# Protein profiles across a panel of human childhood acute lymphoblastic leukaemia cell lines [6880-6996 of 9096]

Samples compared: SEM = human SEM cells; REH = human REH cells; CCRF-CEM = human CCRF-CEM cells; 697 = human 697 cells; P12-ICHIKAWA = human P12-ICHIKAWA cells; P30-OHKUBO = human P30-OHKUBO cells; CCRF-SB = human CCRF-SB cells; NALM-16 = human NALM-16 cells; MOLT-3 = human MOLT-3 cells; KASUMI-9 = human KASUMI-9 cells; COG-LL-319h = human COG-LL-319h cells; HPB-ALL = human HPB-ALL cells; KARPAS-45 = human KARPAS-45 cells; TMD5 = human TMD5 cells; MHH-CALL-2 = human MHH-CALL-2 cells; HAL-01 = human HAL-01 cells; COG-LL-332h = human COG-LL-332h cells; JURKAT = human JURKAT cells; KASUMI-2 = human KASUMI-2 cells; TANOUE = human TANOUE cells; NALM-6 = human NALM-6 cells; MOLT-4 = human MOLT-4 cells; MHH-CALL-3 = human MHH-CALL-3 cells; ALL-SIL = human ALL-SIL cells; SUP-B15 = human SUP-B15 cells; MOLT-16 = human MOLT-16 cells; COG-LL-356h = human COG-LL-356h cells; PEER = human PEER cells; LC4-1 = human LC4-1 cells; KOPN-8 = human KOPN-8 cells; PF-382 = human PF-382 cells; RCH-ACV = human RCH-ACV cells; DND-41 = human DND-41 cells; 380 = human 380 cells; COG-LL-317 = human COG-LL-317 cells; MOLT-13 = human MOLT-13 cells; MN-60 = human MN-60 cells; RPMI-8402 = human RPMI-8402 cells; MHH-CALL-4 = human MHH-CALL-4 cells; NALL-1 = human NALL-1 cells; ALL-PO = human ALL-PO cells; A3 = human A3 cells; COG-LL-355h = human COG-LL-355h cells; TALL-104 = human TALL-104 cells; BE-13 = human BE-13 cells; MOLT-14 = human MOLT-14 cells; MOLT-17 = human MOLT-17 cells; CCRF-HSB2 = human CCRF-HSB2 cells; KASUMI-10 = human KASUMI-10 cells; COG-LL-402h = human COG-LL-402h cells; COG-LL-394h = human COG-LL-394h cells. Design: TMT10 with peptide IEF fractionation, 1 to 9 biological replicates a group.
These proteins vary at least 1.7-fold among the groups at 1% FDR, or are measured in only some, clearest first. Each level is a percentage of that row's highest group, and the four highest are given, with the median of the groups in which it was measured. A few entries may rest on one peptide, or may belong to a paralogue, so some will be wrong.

HYPK (huntingtin interacting protein K) [ENSP00000394060.1]: JURKAT (100), HPB-ALL (98), KARPAS-45 (97), MHH-CALL-2 (96), median of 44 (46); MACIR (Macrophage immunometabolism regulator) [Q96GV9]: DND-41 (100), HPB-ALL (79), 697 (79), NALM-6 (79), median of 51 (60); RSL1D1 (Ribosomal L1 domain-containing protein 1) [O76021]: MN-60 (100), TANOUE (96), ALL-PO (82), NALM-6 (77), median of 51 (60); ZNF718 (Zinc finger protein 718) [Q3SXZ3]: REH (100), P12-ICHIKAWA (56), KASUMI-9 (51), 697 (50), median of 21 (19); SCAF11 (Protein SCAF11) [Q99590]: KOPN-8 (100), COG-LL-402h (97), COG-LL-319h (95), HPB-ALL (92), median of 51 (70); MAP7D1 (MAP7 domain-containing protein 1) [Q3KQU3]: TALL-104 (100), COG-LL-332h (93), CCRF-HSB2 (81), MOLT-17 (77), median of 51 (62); UTP11 (Probable U3 small nucleolar RNA-associated protein 11) [Q9Y3A2]: ALL-PO (100), TANOUE (91), 697 (88), MN-60 (87), median of 51 (70); MRPS25 (Small ribosomal subunit protein mS25) [P82663]: 697 (100), MN-60 (87), A3 (85), KASUMI-10 (82), median of 51 (68); RABGGTB (Geranylgeranyl transferase type-2 subunit beta) [P53611]: COG-LL-356h (100), JURKAT (94), TALL-104 (91), COG-LL-332h (91), median of 51 (71); CBFA2T3 (Protein CBFA2T3) [O75081]: PEER (100), KASUMI-10 (78), COG-LL-394h (71), REH (57), median of 34 (24); BCAS3 (BCAS3 microtubule associated cell migration factor) [Q9H6U6]: RPMI-8402 (100), NALL-1 (66), DND-41 (66), COG-LL-394h (65), median of 51 (42); LRRC4B (Leucine-rich repeat-containing protein 4B) [Q9NT99]: REH (100), COG-LL-355h (64), 697 (31), NALM-16 (20), median of 15 (18); LRBA (Lipopolysaccharide-responsive and beige-like anchor protein) [P50851]: CCRF-SB (100), RPMI-8402 (89), TALL-104 (70), P12-ICHIKAWA (67), median of 48 (48).
ZNF282 (Zinc finger protein 282) [Q9UDV7]: KASUMI-2 (100), MOLT-4 (93), SEM (92), MHH-CALL-3 (91), median of 51 (69); MRPS9 (Small ribosomal subunit protein uS9m) [P82933]: 697 (100), KASUMI-10 (91), CCRF-SB (85), COG-LL-356h (85), median of 51 (73); KIAA1549 (UPF0606 protein KIAA1549) [Q9HCM3]: NALM-16 (100), ALL-SIL (66), MOLT-14 (64), 697 (53), median of 51 (34); MIER1 (Mesoderm induction early response protein 1) [Q8N108]: HPB-ALL (100), CCRF-HSB2 (92), MOLT-3 (90), DND-41 (87), median of 51 (73); ZFP41 (Zinc finger protein 41 homolog) [Q8N8Y5]: ALL-PO (100), SUP-B15 (99), ALL-SIL (96), MOLT-4 (83), median of 51 (60); ATPAF2 (ATP synthase mitochondrial F1 complex assembly factor 2) [Q8N5M1]: KASUMI-10 (100), COG-LL-394h (82), MHH-CALL-4 (68), TMD5 (65), median of 51 (54); GHITM (Growth hormone-inducible transmembrane protein) [Q9H3K2]: LC4-1 (100), PEER (99), KASUMI-9 (98), COG-LL-402h (98), median of 51 (70); CCHCR1 (Coiled-coil alpha-helical rod protein 1) [Q8TD31]: JURKAT (100), A3 (92), KOPN-8 (83), KARPAS-45 (81), median of 51 (64); ZBTB12 (Zinc finger and BTB domain-containing protein 12) [Q9Y330]: MHH-CALL-2 (100), MHH-CALL-4 (95), P30-OHKUBO (90), MOLT-14 (89), median of 51 (75); RXYLT1 (ribitol xylosyltransferase 1) [ENSP00000440280.1]: A3 (100), ALL-PO (80), JURKAT (78), PF-382 (73), median of 50 (46); ZNF8 (Zinc finger protein 8) [P17098]: COG-LL-402h (100), LC4-1 (90), KASUMI-9 (90), REH (85), median of 51 (73); NCOR1 (nuclear receptor corepressor 1) [ENSP00000407998.1]: COG-LL-402h (100), SUP-B15 (77), ALL-SIL (72), P30-OHKUBO (70), median of 42 (45); TOR1AIP2 (Torsin-1A-interacting protein 2) [Q8NFQ8]: MN-60 (100), COG-LL-356h (97), 697 (96), TANOUE (96), median of 51 (69).
THAP11 (THAP domain-containing protein 11) [Q96EK4]: COG-LL-319h (100), COG-LL-402h (94), 380 (93), SEM (92), median of 51 (74); NEK9 (Serine/threonine-protein kinase Nek9) [Q8TD19]: NALM-16 (100), KASUMI-10 (92), 380 (90), COG-LL-355h (90), median of 51 (70); MARK3 (MAP/microtubule affinity-regulating kinase 3) [P27448]: NALM-16 (100), CCRF-CEM (91), BE-13 (88), MOLT-17 (81), median of 51 (63); DIDO1 (Death-inducer obliterator 1) [Q9BTC0]: COG-LL-394h (100), MHH-CALL-4 (99), HPB-ALL (98), TMD5 (94), median of 51 (78); BBLN (Bublin coiled-coil protein) [Q9BUW7]: MOLT-17 (100), COG-LL-317 (90), PF-382 (87), JURKAT (83), median of 51 (50); BID (BH3-interacting domain death agonist) [P55957]: A3 (100), KARPAS-45 (87), ALL-PO (84), TMD5 (84), median of 51 (60); PFKFB3 (6-phosphofructo-2-kinase/fructose-2,6-bisphosphatase 3) [Q16875]: CCRF-HSB2 (100), TALL-104 (93), MOLT-14 (88), MOLT-17 (88), median of 51 (52); C2orf69 (Mitochondrial protein C2orf69) [Q8N8R5]: MOLT-13 (100), BE-13 (97), CCRF-SB (90), COG-LL-356h (90), median of 51 (70); NDUFA11 (NADH dehydrogenase [ubiquinone] 1 alpha subcomplex subunit 11) [Q86Y39]: MHH-CALL-4 (100), MOLT-13 (89), MN-60 (87), COG-LL-317 (84), median of 51 (61); CEP152 (Centrosomal protein of 152 kDa) [O94986]: HPB-ALL (100), MHH-CALL-2 (100), COG-LL-319h (99), SEM (94), median of 51 (72); ZNF148 (Zinc finger protein 148) [Q9UQR1]: RPMI-8402 (100), DND-41 (95), P12-ICHIKAWA (92), TMD5 (87), median of 51 (79); CDK9 (Cyclin-dependent kinase 9) [P50750]: ALL-PO (100), SUP-B15 (92), MHH-CALL-4 (87), MHH-CALL-2 (86), median of 51 (71); IPO9 (Importin-9) [Q96P70]: 697 (100), COG-LL-319h (97), TANOUE (95), MHH-CALL-3 (94), median of 51 (74).
NAF1 (H/ACA ribonucleoprotein complex non-core subunit NAF1) [Q96HR8]: ALL-PO (100), NALL-1 (91), JURKAT (90), SEM (90), median of 51 (70); PGLS (6-phosphogluconolactonase) [O95336]: TALL-104 (100), COG-LL-394h (93), PEER (86), HPB-ALL (86), median of 51 (66); IPPK (Inositol-pentakisphosphate 2-kinase) [Q9H8X2]: JURKAT (100), A3 (80), TANOUE (73), COG-LL-356h (69), median of 51 (46); TAX1BP1 (Tax1-binding protein 1) [Q86VP1]: COG-LL-317 (100), NALM-16 (75), CCRF-HSB2 (75), P30-OHKUBO (71), median of 51 (55); CDCA3 (Cell division cycle-associated protein 3) [Q99618]: MHH-CALL-3 (100), COG-LL-319h (92), 380 (92), HPB-ALL (91), median of 51 (63); ZNF566 (Zinc finger protein 566) [Q969W8]: LC4-1 (100), KASUMI-9 (100), 697 (100), NALL-1 (95), median of 51 (62); SECISBP2L (Selenocysteine insertion sequence-binding protein 2-like) [Q93073]: TALL-104 (100), KOPN-8 (91), ALL-PO (86), CCRF-CEM (84), median of 51 (71); EBP (3-beta-hydroxysteroid-Delta(8),Delta(7)-isomerase) [Q15125]: TALL-104 (100), KASUMI-10 (97), TANOUE (92), CCRF-HSB2 (79), median of 51 (56); ANKRD40 (Ankyrin repeat domain-containing protein 40) [Q6AI12]: MOLT-3 (100), 697 (97), TANOUE (80), MOLT-16 (76), median of 51 (54); GEMIN4 (gem nuclear organelle associated protein 4) [ENSP00000459565.1]: MN-60 (100), 697 (99), TANOUE (98), NALM-6 (94), median of 51 (82); IMMP1L (Mitochondrial inner membrane protease subunit 1) [Q96LU5]: RCH-ACV (100), MOLT-17 (91), MOLT-14 (90), MOLT-16 (87), median of 51 (68); NFATC2IP (NFATC2-interacting protein) [Q8NCF5]: HPB-ALL (100), DND-41 (92), KOPN-8 (88), PEER (87), median of 51 (73); ATG16L2 (Protein Atg16l2) [Q8NAA4]: TMD5 (100), NALL-1 (90), COG-LL-394h (86), MHH-CALL-3 (83), median of 51 (58).
CRY2 (Cryptochrome-2) [Q49AN0]: TANOUE (100), MN-60 (94), PEER (69), MOLT-13 (68), median of 51 (56); CUSTOS (Protein CUSTOS) [Q96C57]: NALM-6 (100), JURKAT (96), DND-41 (93), A3 (93), median of 51 (77); VAMP3 (Vesicle-associated membrane protein 3) [Q15836]: SEM (100), ALL-SIL (97), ALL-PO (90), TALL-104 (88), median of 51 (66); IRF3 (Interferon regulatory factor 3) [Q14653]: NALM-16 (100), TALL-104 (98), KOPN-8 (97), CCRF-SB (96), median of 51 (71); ATP9B (Probable phospholipid-transporting ATPase IIB) [O43861]: NALM-16 (100), COG-LL-317 (96), HPB-ALL (93), MHH-CALL-2 (88), median of 51 (67); MTBP (Mdm2-binding protein) [Q96DY7]: 697 (100), REH (95), HPB-ALL (93), RCH-ACV (90), median of 51 (74); AURKAIP1 (Small ribosomal subunit protein mS38) [Q9NWT8]: KASUMI-10 (100), TANOUE (90), CCRF-SB (86), 697 (83), median of 51 (67); COMMD9 (COMM domain-containing protein 9) [Q9P000]: COG-LL-394h (100), DND-41 (98), TALL-104 (91), NALM-16 (90), median of 51 (66); DCAF4 (DDB1- and CUL4-associated factor 4) [Q8WV16]: JURKAT (100), A3 (82), TANOUE (69), SEM (59), median of 51 (45); PPP2R2A (Serine/threonine-protein phosphatase 2A 55 kDa regulatory subunit B alpha isoform) [P63151]: RCH-ACV (100), MOLT-3 (99), ALL-PO (92), KASUMI-9 (91), median of 51 (76); TGDS (dTDP-D-glucose 4,6-dehydratase) [O95455]: JURKAT (100), HPB-ALL (100), KASUMI-2 (97), TANOUE (95), median of 51 (65); RCC2 (Protein RCC2) [Q9P258]: 380 (100), KASUMI-9 (94), HPB-ALL (92), COG-LL-319h (91), median of 51 (75); MUC13 (Mucin-13) [Q9H3R2]: CCRF-SB (100), MOLT-3 (20), P12-ICHIKAWA (15), NALM-16 (15), median of 14 (14).
RPA1 (Replication protein A 70 kDa DNA-binding subunit) [P27694]: COG-LL-394h (100), RPMI-8402 (88), TMD5 (86), MOLT-17 (84), median of 51 (72); ZNF35 (Zinc finger protein 35) [P13682]: KASUMI-9 (100), P30-OHKUBO (98), HAL-01 (85), MHH-CALL-2 (84), median of 40 (33); NIT1 (Deaminated glutathione amidase) [Q86X76]: COG-LL-355h (100), COG-LL-394h (88), MN-60 (88), TALL-104 (86), median of 51 (59); PEAK3 (Protein PEAK3) [Q6ZS72]: TALL-104 (100), A3 (14), COG-LL-355h (13), KASUMI-9 (12), median of 8 (12); FBXO3 (F-box only protein 3) [Q9UK99]: KASUMI-2 (100), TALL-104 (98), REH (98), SUP-B15 (96), median of 51 (75); CDAN1 (Codanin-1) [Q8IWY9]: PEER (100), A3 (98), ALL-PO (95), MHH-CALL-2 (93), median of 51 (71); CCDC174 (Coiled-coil domain-containing protein 174) [Q6PII3]: DND-41 (100), P30-OHKUBO (99), LC4-1 (91), PEER (90), median of 51 (79); PRR14L (Protein PRR14L) [Q5THK1]: MN-60 (100), ALL-PO (94), SEM (90), RCH-ACV (90), median of 51 (76); CLIP4 (CAP-Gly domain-containing linker protein 4) [Q8N3C7]: DND-41 (100), CCRF-HSB2 (97), P12-ICHIKAWA (91), JURKAT (91), median of 51 (62); TACC2 (transforming acidic coiled-coil containing protein 2) [ENSP00000427618.1]: RPMI-8402 (100), COG-LL-319h (15), CCRF-SB (13), KOPN-8 (12), median of 15 (11); ASCC1 (Activating signal cointegrator 1 complex subunit 1) [Q8N9N2]: CCRF-SB (100), TALL-104 (92), MOLT-16 (88), ALL-SIL (87), median of 51 (71); NDUFA6 (NADH dehydrogenase [ubiquinone] 1 alpha subcomplex subunit 6) [P56556]: COG-LL-332h (100), CCRF-HSB2 (99), CCRF-SB (88), A3 (88), median of 51 (71); GRN (Progranulin) [P28799]: COG-LL-394h (100), COG-LL-402h (73), COG-LL-355h (70), TALL-104 (62), median of 51 (30).
HGS (Hepatocyte growth factor-regulated tyrosine kinase substrate) [O14964]: TALL-104 (100), MOLT-16 (90), SUP-B15 (88), MOLT-14 (88), median of 51 (76); REST (RE1-silencing transcription factor) [Q13127]: COG-LL-402h (100), KASUMI-9 (97), NALM-16 (96), RPMI-8402 (95), median of 51 (83); TSEN34 (tRNA-splicing endonuclease subunit Sen34) [Q9BSV6]: A3 (100), RPMI-8402 (86), RCH-ACV (83), MOLT-14 (81), median of 51 (67); COQ9 (Ubiquinone biosynthesis protein COQ9, mitochondrial) [O75208]: KASUMI-10 (100), COG-LL-402h (84), MHH-CALL-4 (83), TMD5 (80), median of 51 (56); CMSS1 (Protein CMSS1) [Q9BQ75]: NALL-1 (100), JURKAT (94), P30-OHKUBO (93), HPB-ALL (93), median of 51 (73); CIAO2B (Cytosolic iron-sulfur assembly component 2B) [Q9Y3D0]: PEER (100), NALM-6 (95), BE-13 (85), MOLT-16 (79), median of 51 (64); SLC39A7 (Zinc transporter SLC39A7) [Q92504]: BE-13 (100), PEER (89), CCRF-SB (69), TALL-104 (68), median of 51 (51); GPATCH1 (G patch domain-containing protein 1) [Q9BRR8]: P12-ICHIKAWA (100), HPB-ALL (93), PEER (88), MOLT-4 (87), median of 51 (74); DMC1 (Meiotic recombination protein DMC1/LIM15 homolog) [Q14565]: COG-LL-319h (100), TMD5 (94), NALM-16 (86), SEM (79), median of 42 (28); MRPL14 (Large ribosomal subunit protein uL14m) [Q6P1L8]: MN-60 (100), TANOUE (87), CCRF-SB (87), ALL-PO (83), median of 51 (67); SMG1 (Serine/threonine-protein kinase SMG1) [Q96Q15]: HPB-ALL (100), KARPAS-45 (93), MN-60 (91), NALL-1 (91), median of 51 (79); ARL6IP6 (ADP-ribosylation factor-like protein 6-interacting protein 6) [Q8N6S5]: TALL-104 (100), COG-LL-394h (86), MHH-CALL-3 (85), COG-LL-319h (83), median of 51 (69); ERICH1 (Glutamate-rich protein 1) [Q86X53]: HPB-ALL (100), COG-LL-394h (87), KOPN-8 (82), ALL-SIL (79), median of 51 (62).
GALNT18 (Polypeptide N-acetylgalactosaminyltransferase 18) [Q6P9A2]: TANOUE (100), JURKAT (57), MOLT-4 (16), NALM-6 (14), median of 8 (13); CHSY1 (Chondroitin sulfate synthase 1) [Q86X52]: MOLT-16 (100), TALL-104 (99), ALL-PO (99), COG-LL-332h (98), median of 51 (75); NRCAM (Neuronal cell adhesion molecule) [Q92823]: CCRF-SB (100), COG-LL-356h (72), ALL-PO (33), BE-13 (33), median of 43 (25); LY96 (Lymphocyte antigen 96) [Q9Y6Y9]: SUP-B15 (100), COG-LL-355h (76), COG-LL-394h (70), ALL-PO (69), median of 47 (31); ATXN7L3B (Ataxin-7-like protein 3B) [Q96GX2]: ALL-SIL (100), PF-382 (91), HPB-ALL (91), MOLT-14 (88), median of 51 (62); FZD2 (Frizzled-2) [Q14332]: 697 (100), RCH-ACV (86), LC4-1 (86), KASUMI-9 (79), median of 51 (56); TMEM214 (Transmembrane protein 214) [Q6NUQ4]: COG-LL-356h (100), TALL-104 (89), CCRF-SB (87), BE-13 (87), median of 51 (67); CDK13 (Cyclin-dependent kinase 13) [Q14004]: KARPAS-45 (100), KASUMI-9 (97), TALL-104 (92), PEER (87), median of 51 (69); NPEPPS (aminopeptidase puromycin sensitive) [ENSP00000433287.1]: BE-13 (100), P12-ICHIKAWA (86), ALL-SIL (82), HPB-ALL (80), median of 51 (67); MMAA (metabolism of cobalamin associated A) [ENSP00000497871.1]: COG-LL-356h (100), COG-LL-355h (93), CCRF-SB (89), COG-LL-332h (88), median of 51 (59); HMMR (Hyaluronan mediated motility receptor) [O75330]: MOLT-17 (100), SUP-B15 (86), KARPAS-45 (85), MOLT-16 (85), median of 51 (66); ICK (intestinal cell kinase) [ENSP00000263043.7]: TMD5 (100), NALM-6 (94), DND-41 (87), 380 (85), median of 49 (49); SFT2D2 (SFT2 domain containing 2) [ENSP00000356803.1]: CCRF-SB (100), COG-LL-355h (89), KASUMI-10 (88), NALM-6 (87), median of 51 (64).
HDHD3 (Haloacid dehalogenase-like hydrolase domain-containing protein 3) [Q9BSH5]: COG-LL-355h (100), TMD5 (95), MN-60 (94), MHH-CALL-3 (93), median of 51 (65); RFNG (Beta-1,3-N-acetylglucosaminyltransferase radical fringe) [Q9Y644]: PEER (100), MOLT-17 (87), BE-13 (82), KASUMI-10 (82), median of 51 (54); RFC1 (Replication factor C subunit 1) [P35251]: NALL-1 (100), ALL-SIL (93), P12-ICHIKAWA (90), MOLT-4 (87), median of 51 (72); APC (Adenomatous polyposis coli protein) [P25054]: RCH-ACV (100), SUP-B15 (98), COG-LL-402h (97), CCRF-CEM (95), median of 51 (77); BORCS8 (BLOC-1-related complex subunit 8) [Q96FH0]: TALL-104 (100), KASUMI-10 (80), MN-60 (76), DND-41 (71), median of 51 (53); ZRSR2 (U2 small nuclear ribonucleoprotein auxiliary factor 35 kDa subunit-related protein 2) [Q15696]: TANOUE (100), COG-LL-394h (88), ALL-PO (85), MOLT-13 (82), median of 51 (65); SPC25 (Kinetochore protein Spc25) [Q9HBM1]: COG-LL-317 (100), CCRF-CEM (95), MHH-CALL-3 (91), 380 (90), median of 51 (65); DDX51 (ATP-dependent RNA helicase DDX51) [Q8N8A6]: ALL-PO (100), A3 (92), MOLT-4 (92), TANOUE (91), median of 51 (72); THAP7 (THAP domain-containing protein 7) [Q9BT49]: HPB-ALL (100), CCRF-HSB2 (65), JURKAT (55), TANOUE (52), median of 51 (43); COX15 (Heme A synthase COX15) [Q7KZN9]: LC4-1 (100), KASUMI-9 (91), KASUMI-10 (90), ALL-PO (87), median of 51 (62); WAPL (Wings apart-like protein homolog) [Q7Z5K2]: COG-LL-319h (100), 697 (91), TMD5 (90), SEM (90), median of 51 (75); MEX3C (RNA-binding E3 ubiquitin-protein ligase MEX3C) [Q5U5Q3]: TANOUE (100), NALM-16 (98), COG-LL-402h (93), RCH-ACV (93), median of 51 (72); YIPF5 (Protein YIPF5) [Q969M3]: TALL-104 (100), MOLT-16 (84), BE-13 (76), MOLT-14 (76), median of 51 (60).